== Magnesium level and time in the anode biofilm proteome of Desulfuromonas (Trichloromonas) acetexigens ==

Desulfuromonas acetexigens, now also classified as Trichloromonas acetexigens, is an electroactive bacterium. It grows as a biofilm on electrodes and passes electrons from acetate oxidation to the anode, partly through large multi-heme c-type cytochromes. Its standard medium contains far more magnesium than media for related bacteria such as Geobacter sulfurreducens. Here, biofilms grown on carbon felt anodes in medium with the usual or a reduced magnesium concentration were sampled midway through operation and at the end of the run.

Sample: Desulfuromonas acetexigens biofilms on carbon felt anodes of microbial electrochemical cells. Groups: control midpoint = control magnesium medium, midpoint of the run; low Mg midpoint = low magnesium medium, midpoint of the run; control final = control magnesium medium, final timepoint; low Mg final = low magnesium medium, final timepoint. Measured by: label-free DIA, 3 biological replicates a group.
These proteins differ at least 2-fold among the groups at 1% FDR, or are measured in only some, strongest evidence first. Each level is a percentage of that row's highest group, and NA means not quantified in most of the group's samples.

Gene	Protein id	Description	control midpoint	low Mg midpoint	control final	low Mg final
FL622_07325	A0A550JGR2	Flagellar hook-associated protein 2	100	28	24	4
FL622_03090	A0A550JIN9	Flagellar hook protein FlgE	100	47	12	3
FL622_10395	A0A550JBE2	DUF5666 domain-containing protein	75	77	100	6
FL622_13920	A0A550J810	Cation acetate symporter	100	8	36	15
FL622_07725	A0A550JGZ4	PDZ domain-containing protein	93	86	100	15
pilM	A0A550JLM7	Type IV pilus assembly protein PilM	100	56	65	16
asnS	A0A550JAF1	Asparagine--tRNA ligase	100	87	87	20
efp	A0A550JAJ8	Elongation factor P	85	100	88	18
FL622_11380	A0A550JAM9	C2H2-type domain-containing protein	13	38	45	100
FL622_11960	A0A550JAT4	Acetyl-CoA hydrolase	100	25	52	15
hypD	A0A550JGQ1	Hydrogenase maturation factor	82	100	33	20
rplW	A0A550J7T5	50S ribosomal protein L23	91	21	100	76
FL622_05990	A0A550JHN6	dTDP-glucose 4,6-dehydratase	86	100	88	24
FL622_09540	A0A550JD68	Peptidyl-prolyl cis-trans isomerase	75	100	37	19
FL622_01585	A0A550JL15	Cupin domain-containing protein	100	24	66	42
adeC	A0A550JKN1	AdeC/AdeK/OprM family multidrug efflux complex outer membrane factor	29	32	22	100
purD	A0A550J977	Phosphoribosylamine--glycine ligase	98	100	74	27
FL622_10925	A0A550JBH3	HAMP domain-containing protein	24	41	45	100
FL622_12630	A0A550J938	Ferrous iron transport protein A	100	85	25	18
FL622_01790	A0A550JL58	Cytochrome c3 family protein	84	74	100	19
FL622_12535	A0A550J990	TPM domain-containing protein	21	41	29	100
FL622_08745	A0A550JF93	Flagellar assembly protein T N-terminal domain-containing protein	100	82	99	28
FL622_11350	A0A550JAI7	Cation acetate symporter	100	20	40	57
FL622_01800	A0A550JL66	Efflux RND transporter permease subunit	27	29	37	100
hisD	A0A550JJ44	Histidinol dehydrogenase	78	94	100	28
dnaK	A0A550J5R3	Chaperone protein DnaK	80	100	89	24
FL622_04415	A0A550JJI3	UDP glycosyltransferase	100	82	93	28
FL622_14010	A0A550J791	Restriction endonuclease	80	100	42	24
uppP	A0A550J5U1	Undecaprenyl-diphosphatase	29	38	34	100
atpB	A0A550J9A1	ATP synthase subunit a	29	22	42	100
FL622_12530	A0A550J956	TPM domain-containing protein	36	31	41	100
FL622_01060	A0A550JKV5	Site-2 protease family protein	30	28	45	100
FL622_07125	A0A550JGN1	HAMP domain-containing protein	100	33	98	23
FL622_04670	A0A550JJN2	mannose-1-phosphate guanylyltransferase	100	68	82	25
FL622_06765	A0A550JGE7	ABC transporter substrate-binding protein	97	100	31	30
mlaD	A0A550J919	Outer membrane lipid asymmetry maintenance protein MlaD	32	30	31	100
FL622_15710	A0A550J5R9	Cation acetate symporter	28	31	33	100
FL622_01520	A0A550JL17	Phenylacetate-coenzyme A ligase	100	79	69	31
FL622_13750	A0A550J7X0	Carbon starvation protein A	29	30	37	100
nifJ	A0A550JBH7	Pyruvate:ferredoxin (Flavodoxin) oxidoreductase	100	87	61	31
FL622_15680	A0A550J5Q6	Metallophosphoesterase	23	30	41	100
FL622_09260	A0A550JFL2	DUF2807 domain-containing protein	100	65	57	27
FL622_11185	A0A550JC13	Cytochrome C	27	54	31	100
tolQ	A0A550JB95	Protein TolQ	30	33	29	100
FL622_10935	A0A550JBG7	Response regulator	26	69	100	64
FL622_13955	A0A550J816	LTA synthase family protein	80	100	60	21
carA	A0A550JL01	Carbamoyl-phosphate synthase small chain	96	100	88	33
FL622_13275	A0A550J8D5	Fumarate reductase/succinate dehydrogenase flavoprotein subunit	31	44	31	100
FL622_10245	A0A550JDJ4	ABC-type glycine betaine transport system substrate-binding domain-containing protein	41	63	100	26
FL622_04150	A0A550JJC2	TIGR03016 family PEP-CTERM system-associated outer membrane protein	32	27	32	100
prmA	A0A550JEZ7	Ribosomal protein L11 methyltransferase	100	76	77	30
FL622_01700	A0A550JL54	MtrB/PioB family outer membrane beta-barrel protein	35	33	28	100
FL622_09880	A0A550JDD4	Porin	40	33	41	100
mtaB	A0A550JLA8	tRNA (N(6)-L-threonylcarbamoyladenosine(37)-C(2))-methylthiotransferase MtaB	96	100	23	NA
FL622_13820	A0A550J8D7	Carbonic anhydrase	84	83	100	32
FL622_00665	A0A550JKI5	Formate/nitrite transporter family protein	30	36	34	100
FL622_10930	A0A550JBP5	Menaquinol oxidoreductase	32	37	44	100
FL622_15985	A0A550J5G8	ParA family protein	49	67	100	26
tuf	A0A550J7I2	Elongation factor Tu	84	100	82	33
FL622_07115	A0A550JGJ9	histidine kinase	100	41	53	22
purH	A0A550J983	Bifunctional purine biosynthesis protein PurH	86	100	63	34
FL622_02265	A0A550JLD0	Lipoprotein	37	39	36	100
FL622_03885	A0A550JJ36	MFS transporter	NA	24	NA	100
lipA	A0A550JJ60	Lipoyl synthase	71	100	30	25
FL622_09045	A0A550JFF6	NADH-quinone oxidoreductase subunit M	37	33	37	100
FL622_07570	A0A550JGS7	Methionine synthase	100	92	76	37
tig	A0A550J8C3	Trigger factor	100	88	83	32
FL622_04370	A0A550JJE2	CAAX prenyl protease-related protein	33	42	38	100
nuoL	A0A550JFH1	NADH-quinone oxidoreductase subunit L	35	44	38	100
hybB	A0A550J7T6	Ni/Fe-hydrogenase cytochrome b subunit	47	100	26	73
FL622_04265	A0A550JJB3	SPOR domain-containing protein	79	69	100	33
FL622_04405	A0A550JJD2	FtsX-like permease family protein	35	37	61	100
nqrC	A0A550JF14	Na(+)-translocating NADH-quinone reductase subunit C	26	39	48	100
flgM	A0A550JGM5	Negative regulator of flagellin synthesis	26	38	100	26
cheB	A0A550JIQ0	Protein-glutamate methylesterase/protein-glutamine glutaminase	100	45	88	23
FL622_00095	A0A550JKC1	UDP-2,3-diacylglucosamine diphosphatase	31	33	29	100
FL622_09805	A0A550JD99	Radical SAM protein	100	100	65	35
mntP	A0A550JD22	Putative manganese efflux pump MntP	41	38	35	100
FL622_11930	A0A550JAW7	6-bladed beta-propeller	100	91	61	35
FL622_01705	A0A550JL41	DmsE family decaheme c-type cytochrome	37	54	33	100
cysK	A0A550JJ53	Cysteine synthase	53	31	100	94
FL622_07380	A0A550JGZ3	Cytochrome ubiquinol oxidase subunit I	37	55	31	100
FL622_01615	A0A550JL31	Alpha/beta hydrolase	100	24	48	NA
FL622_00935	A0A550JKP3	Efflux pump membrane transporter	40	47	33	100
FL622_13265	A0A550J8D0	Uncharacterized protein	43	29	64	100
FL622_06235	A0A550JHT8	MotA/TolQ/ExbB proton channel family protein	34	41	63	100
FL622_00905	A0A550JKM8	ABC transporter permease	32	35	33	100
FL622_10870	A0A550JBF4	Methyl-accepting chemotaxis protein	100	72	80	33
FL622_04905	A0A550JH46	DUF2062 domain-containing protein	41	39	37	100
FL622_15880	A0A550J5S4	Heterodisulfide reductase subunit F	100	28	29	NA
FL622_00900	A0A550JKS6	ATP-binding cassette domain-containing protein	42	42	36	100
gatB	A0A550JIU2	Aspartyl/glutamyl-tRNA(Asn/Gln) amidotransferase subunit B	83	100	65	36
FL622_06415	A0A550JHV7	Pilus assembly protein PilY	100	79	58	35
atpD	A0A550J5N9	ATP synthase subunit beta	99	100	77	32
FL622_05225	A0A550JHA0	TetR/AcrR family transcriptional regulator	40	50	35	100
FL622_04915	A0A550JH72	PhoH family protein	100	49	78	33
FL622_06760	A0A550JGC9	4Fe-4S binding protein	98	100	33	57
FL622_10145	A0A550JDK4	DUF2232 domain-containing protein	49	49	32	100
FL622_11765	A0A550JAU1	cysteine desulfurase	70	80	100	28
FL622_10215	A0A550JDI7	YggT family protein	29	59	67	100
FL622_16280	A0A550J589	Hydrogenase	40	47	37	100
cydB	A0A550JH27	Cytochrome d ubiquinol oxidase subunit II	31	38	29	100
FL622_16540	A0A550J511	PH domain-containing protein	36	51	58	100
FL622_15425	A0A550J6A8	GRAM domain-containing protein	39	47	49	100
FL622_12580	A0A550J988	ABC transporter permease	39	38	35	100
FL622_07525	A0A550JGV4	Ribonucleoside triphosphate reductase	86	100	31	30
recA	A0A550J6S1	Protein RecA	97	93	100	39
FL622_13450	A0A550J8H1	L,D-transpeptidase family protein	100	61	84	34
FL622_10900	A0A550JBQ4	Potassium transporter TrkA	41	53	48	100
FL622_10910	A0A550JBS4	Uncharacterized protein	58	40	56	100
FL622_11480	A0A550JAG9	Ferritin	75	80	100	35
FL622_01825	A0A550JL64	AMIN domain-containing protein	100	54	89	32
FL622_12550	A0A550J9B9	Lysozyme inhibitor	38	39	39	100
FL622_03600	A0A550JJ00	DUF3365 domain-containing protein	44	46	43	100
mraZ	A0A550J6T3	Transcriptional regulator MraZ	39	45	47	100
glmS	A0A550JER7	Glutamine--fructose-6-phosphate aminotransferase [isomerizing]	100	88	73	41
FL622_07065	A0A550JGM6	TonB-dependent receptor	54	38	37	100
cas8c	A0A550JKE5	Type I-C CRISPR-associated protein Cas8c/Csd1	100	95	33	35
FL622_13520	A0A550J7T0	SRPBCC family protein	31	55	60	100
FL622_05295	A0A550JHE1	O-acetylhomoserine aminocarboxypropyltransferase/cysteine synthase	50	41	64	100
purA	A0A550JJ20	Adenylosuccinate synthetase	91	100	68	40
FL622_09910	A0A550JDD3	Alpha/beta fold hydrolase	41	33	44	100
prsK	A0A550JJL8	histidine kinase	36	52	38	100
feoB	A0A550J936	Ferrous iron transport protein B	100	87	39	39
FL622_13320	A0A550J8I9	HDOD domain-containing protein	35	54	100	61
FL622_00780	A0A550JKL5	ABC transporter permease	46	44	38	100
FL622_08855	A0A550JFA1	(4Fe-4S)-binding protein	79	100	49	41
FL622_16620	A0A550J5C2	UPF0316 protein FL622_16620	42	46	56	100
FL622_01710	A0A550JL43	MCE family protein	46	40	38	100
FL622_10470	A0A550JBB8	TerC family protein	42	51	43	100
FL622_11280	A0A550JBM8	Iron-sulfur cluster carrier protein	100	92	47	41
FL622_04675	A0A550JJK6	Phosphomannomutase	100	87	95	44
FL622_16700	A0A550J429	ABC transporter permease	46	34	45	100
FL622_04400	A0A550JJD6	ABC transporter ATP-binding protein	44	46	75	100
FL622_00245	A0A550JKF1	AMP-binding protein	99	100	78	43
FL622_16690	A0A550J3Q0	HAD-IC family P-type ATPase	40	45	46	100
groES	A0A550JF82	Co-chaperonin GroES	53	61	100	38
FL622_00355	A0A550JKC2	MFS transporter	48	39	39	100
corA	A0A550J9E8	Magnesium transport protein CorA	45	44	44	100
FL622_03595	A0A550JIY4	CoA pyrophosphatase	74	90	100	37
FL622_14620	A0A550J6R3	Diguanylate cyclase	55	45	60	100
FL622_15055	A0A550J6H9	Cation acetate symporter	57	37	58	100
yajC	A0A550JKH7	Sec translocon accessory complex subunit YajC	46	50	38	100
FL622_13120	A0A550J8N0	6-bladed beta-propeller	100	95	98	45
FL622_11220	A0A550JBK8	Tail-specific protease	100	64	84	36
FL622_07735	A0A550JGX5	Phospholipase A1	36	41	36	100
FL622_09255	A0A550JFJ4	Uncharacterized protein	100	73	43	37
FL622_04260	A0A550JJC9	Septum formation initiator family protein	37	47	99	100
FL622_04775	A0A550JH28	Acyl-CoA thioesterase	36	45	58	100
pcm	A0A550JKU7	Protein-L-isoaspartate O-methyltransferase	84	86	100	42
FL622_15530	A0A550J6C9	Pyruvate, phosphate dikinase	100	94	90	46
cysZ	A0A550J8G6	Sulfate transporter CysZ	49	42	43	100
FL622_10370	A0A550JB70	TRAP transporter fused permease subunit	46	37	40	100
prs	A0A550JDK7	Ribose-phosphate pyrophosphokinase	86	100	98	41
FL622_03920	A0A550JJ45	Nitrite/sulfite reductase	68	38	100	84
FL622_00600	A0A550JKH3	HD domain-containing protein	92	89	100	38
lnt	A0A550JHS6	Apolipoprotein N-acyltransferase	46	46	58	100
FL622_13480	A0A550J7R1	HAMP domain-containing protein	57	56	46	100
lpxD	A0A550JHT4	UDP-3-O-acylglucosamine N-acyltransferase	100	80	89	41
FL622_10330	A0A550JDJ0	RNA-binding transcriptional accessory protein	100	76	62	38
FL622_06675	A0A550JGB7	site-specific DNA-methyltransferase (adenine-specific)	86	91	100	38
FL622_02145	A0A550JLC3	DUF1795 domain-containing protein	47	52	49	100
FL622_06325	A0A550JHW9	SLC13 family permease	47	43	50	100
cas5c	A0A550JKG0	pre-crRNA processing endonuclease	100	93	39	43
FL622_02280	A0A550JLD8	DUF481 domain-containing protein	63	45	63	100
FL622_03770	A0A550JJ18	GTP cyclohydrolase 1 type 2 homolog	44	53	100	69
FL622_03170	A0A550JIQ3	Flagellar basal body protein	100	61	23	NA
FL622_06650	A0A550JGC4	DUF3488 domain-containing protein	48	41	55	100
FL622_02235	A0A550JLC6	Cation transporter	55	48	47	100
thiD	A0A550J980	Thiamine-phosphate synthase	93	95	100	43
FL622_11985	A0A550JAQ5	Permease	45	41	43	100
thiH	A0A550JAJ0	2-iminoacetate synthase ThiH	75	100	39	48
FL622_16275	A0A550J584	Oxidoreductase	64	63	45	100
FL622_12125	A0A550JAT6	Uncharacterized protein	96	100	51	43
purM	A0A550JKQ3	Phosphoribosylformylglycinamidine cyclo-ligase	74	77	100	43
FL622_07105	A0A550JGK1	Response regulator	70	52	100	39
FL622_06025	A0A550JHR8	Deoxyhypusine synthase	100	99	96	50
hppA	A0A550JDK5	Putative K(+)-stimulated pyrophosphate-energized sodium pump	47	47	43	100
serS	A0A550JBC4	Serine--tRNA ligase	85	100	78	48
FL622_11365	A0A550JAE9	Methylamine utilization protein MauE	77	100	44	59
FL622_08445	A0A550JFM5	Cytochrome C	40	46	63	100
FL622_01960	A0A550JL73	histidine kinase	86	79	100	46
FL622_16135	A0A550J5J2	Monovalent cation/H+ antiporter subunit D family protein	58	42	46	100
FL622_05715	A0A550JHJ0	AI-2E family transporter	42	43	45	100
gltX	A0A550JKV8	Glutamate--tRNA ligase	93	100	74	46
FL622_06250	A0A550JHT1	Threonine synthase	82	88	100	45
FL622_16075	A0A550J5H9	Uncharacterized protein	47	54	51	100
FL622_06050	A0A550JHQ2	Glycosyltransferase family 39 protein	100	76	45	42
FL622_12195	A0A550J8U6	(Fe-S)-binding protein	70	73	49	100
FL622_13900	A0A550J806	Spermidine synthase	94	100	52	43
FL622_00915	A0A550JKN0	ABC transporter permease	44	52	44	100
FL622_07440	A0A550JGT1	Hydrogenase small subunit	56	100	41	79
FL622_04460	A0A550JJG2	TIGR03013 family PEP-CTERM/XrtA system glycosyltransferase	54	53	47	100
plsX	A0A550JHX1	Phosphate acyltransferase	68	75	47	100
FL622_13310	A0A550J8F1	TonB-dependent receptor plug domain-containing protein	84	55	46	100
FL622_04340	A0A550JJD0	Aspartokinase	100	86	83	48
FL622_11740	A0A550JAX1	histidine kinase	45	64	49	100
rimO	A0A550JEY2	Ribosomal protein S12 methylthiotransferase RimO	100	85	55	48
tyrS	A0A550JB57	Tyrosine--tRNA ligase	80	76	100	42
FL622_04300	A0A550JJB9	YbbR-like domain-containing protein	48	44	54	100
FL622_14265	A0A550J7E2	Methylenetetrahydrofolate reductase	42	66	100	67
FL622_06590	A0A550JGD0	Biotin carboxylase	100	62	69	46
FL622_15085	A0A550J6F0	FtsX-like permease family protein	58	44	50	100
FL622_05930	A0A550JHN4	NAD(P)-dependent oxidoreductase	77	100	63	46
FL622_07565	A0A550JGT2	GerMN domain-containing protein	50	47	49	100
murC	A0A550J6S9	UDP-N-acetylmuramate--L-alanine ligase	97	100	83	49
FL622_00255	A0A550JKA3	Membrane integrity-associated transporter subunit PqiC	43	54	64	100
rmuC	A0A550JI09	DNA recombination protein RmuC	57	45	50	100
FL622_09710	A0A550JD93	TonB-dependent receptor	96	95	45	100
lgt	A0A550JKK2	Phosphatidylglycerol--prolipoprotein diacylglyceryl transferase	61	52	45	100
FL622_01950	A0A550JL71	Phosphate transporter	50	47	61	100
FL622_11240	A0A550JC27	Arsenic resistance protein	61	67	49	100
dacA	A0A550JJB8	Diadenylate cyclase	45	51	51	100
FL622_09250	A0A550JFJ0	Uncharacterized protein	100	76	64	46
FL622_05035	A0A550JH56	Mercuric reductase	51	48	60	100
FL622_00375	A0A550JKG4	NfeD family protein	56	45	51	100
lptG	A0A550JLJ4	LPS export ABC transporter permease LptG	43	50	59	100
FL622_07455	A0A550JGR0	Hydrogenase	80	100	44	48
FL622_03275	A0A550JIT7	Histone deacetylase family protein	53	49	66	100
nusA	A0A550JLH9	Transcription termination/antitermination protein NusA	100	91	80	46
FL622_12835	A0A550J972	Cytochrome c biogenesis protein ResB	60	46	53	100
FL622_04390	A0A550JJF5	SPOR domain-containing protein	48	56	100	93
gspI	A0A550JGY9	Type II secretion system protein I	46	51	54	100
murJ	A0A550JKT5	Probable lipid II flippase MurJ	47	54	45	100
FL622_07365	A0A550JGQ0	histidine kinase	59	46	79	100
argB	A0A550J6D1	Acetylglutamate kinase	81	83	100	50
secY	A0A550J7E7	Protein translocase subunit SecY	57	50	57	100
hemH	A0A550JAT1	Ferrochelatase	94	63	100	46
pdxJ	A0A550JJG4	Pyridoxine 5'-phosphate synthase	49	53	100	59
FL622_09155	A0A550JFJ1	TatD family deoxyribonuclease	46	53	100	95
FL622_11190	A0A550JBX2	NapC/NirT cytochrome c N-terminal domain-containing protein	63	73	48	100
FL622_08770	A0A550JF99	Beta-ketoacyl-[acyl-carrier-protein] synthase family protein	100	75	84	50
FL622_10220	A0A550JDH6	Phospho-2-dehydro-3-deoxyheptonate aldolase	95	100	78	48
hflK	A0A550JH08	Protein HflK	54	50	58	100
FL622_01695	A0A550JL30	ABC transporter substrate-binding protein	100	90	91	50
atpF	A0A550J5G2	ATP synthase subunit b	49	56	49	100
nadA	A0A550JFK3	Quinolinate synthase	87	100	99	49
FL622_00300	A0A550JKB7	Tetratricopeptide repeat protein	49	60	67	100
FL622_12310	A0A550J8X8	DUF4824 family protein	58	62	49	100
hslV	A0A550J6E3	ATP-dependent protease subunit HslV	65	49	100	51
FL622_07605	A0A550JGT6	CxxxxCH/CxxCH domain-containing protein	100	NA	NA	NA

The flagellar hook protein FlgE and the hook-associated protein 2 are highest in control biofilms at midpoint and fall to a few percent in low-magnesium biofilms at the final time point. In those final low-magnesium biofilms, cytoplasmic proteins such as DnaK, elongation factor P and asparagine-tRNA ligase drop to about a fifth of their peak. Membrane and envelope proteins peak there instead, including RND efflux components, ATP synthase subunit a and undecaprenyl-diphosphatase. This pattern may partly reflect cell lysis or changed biofilm composition rather than regulation alone.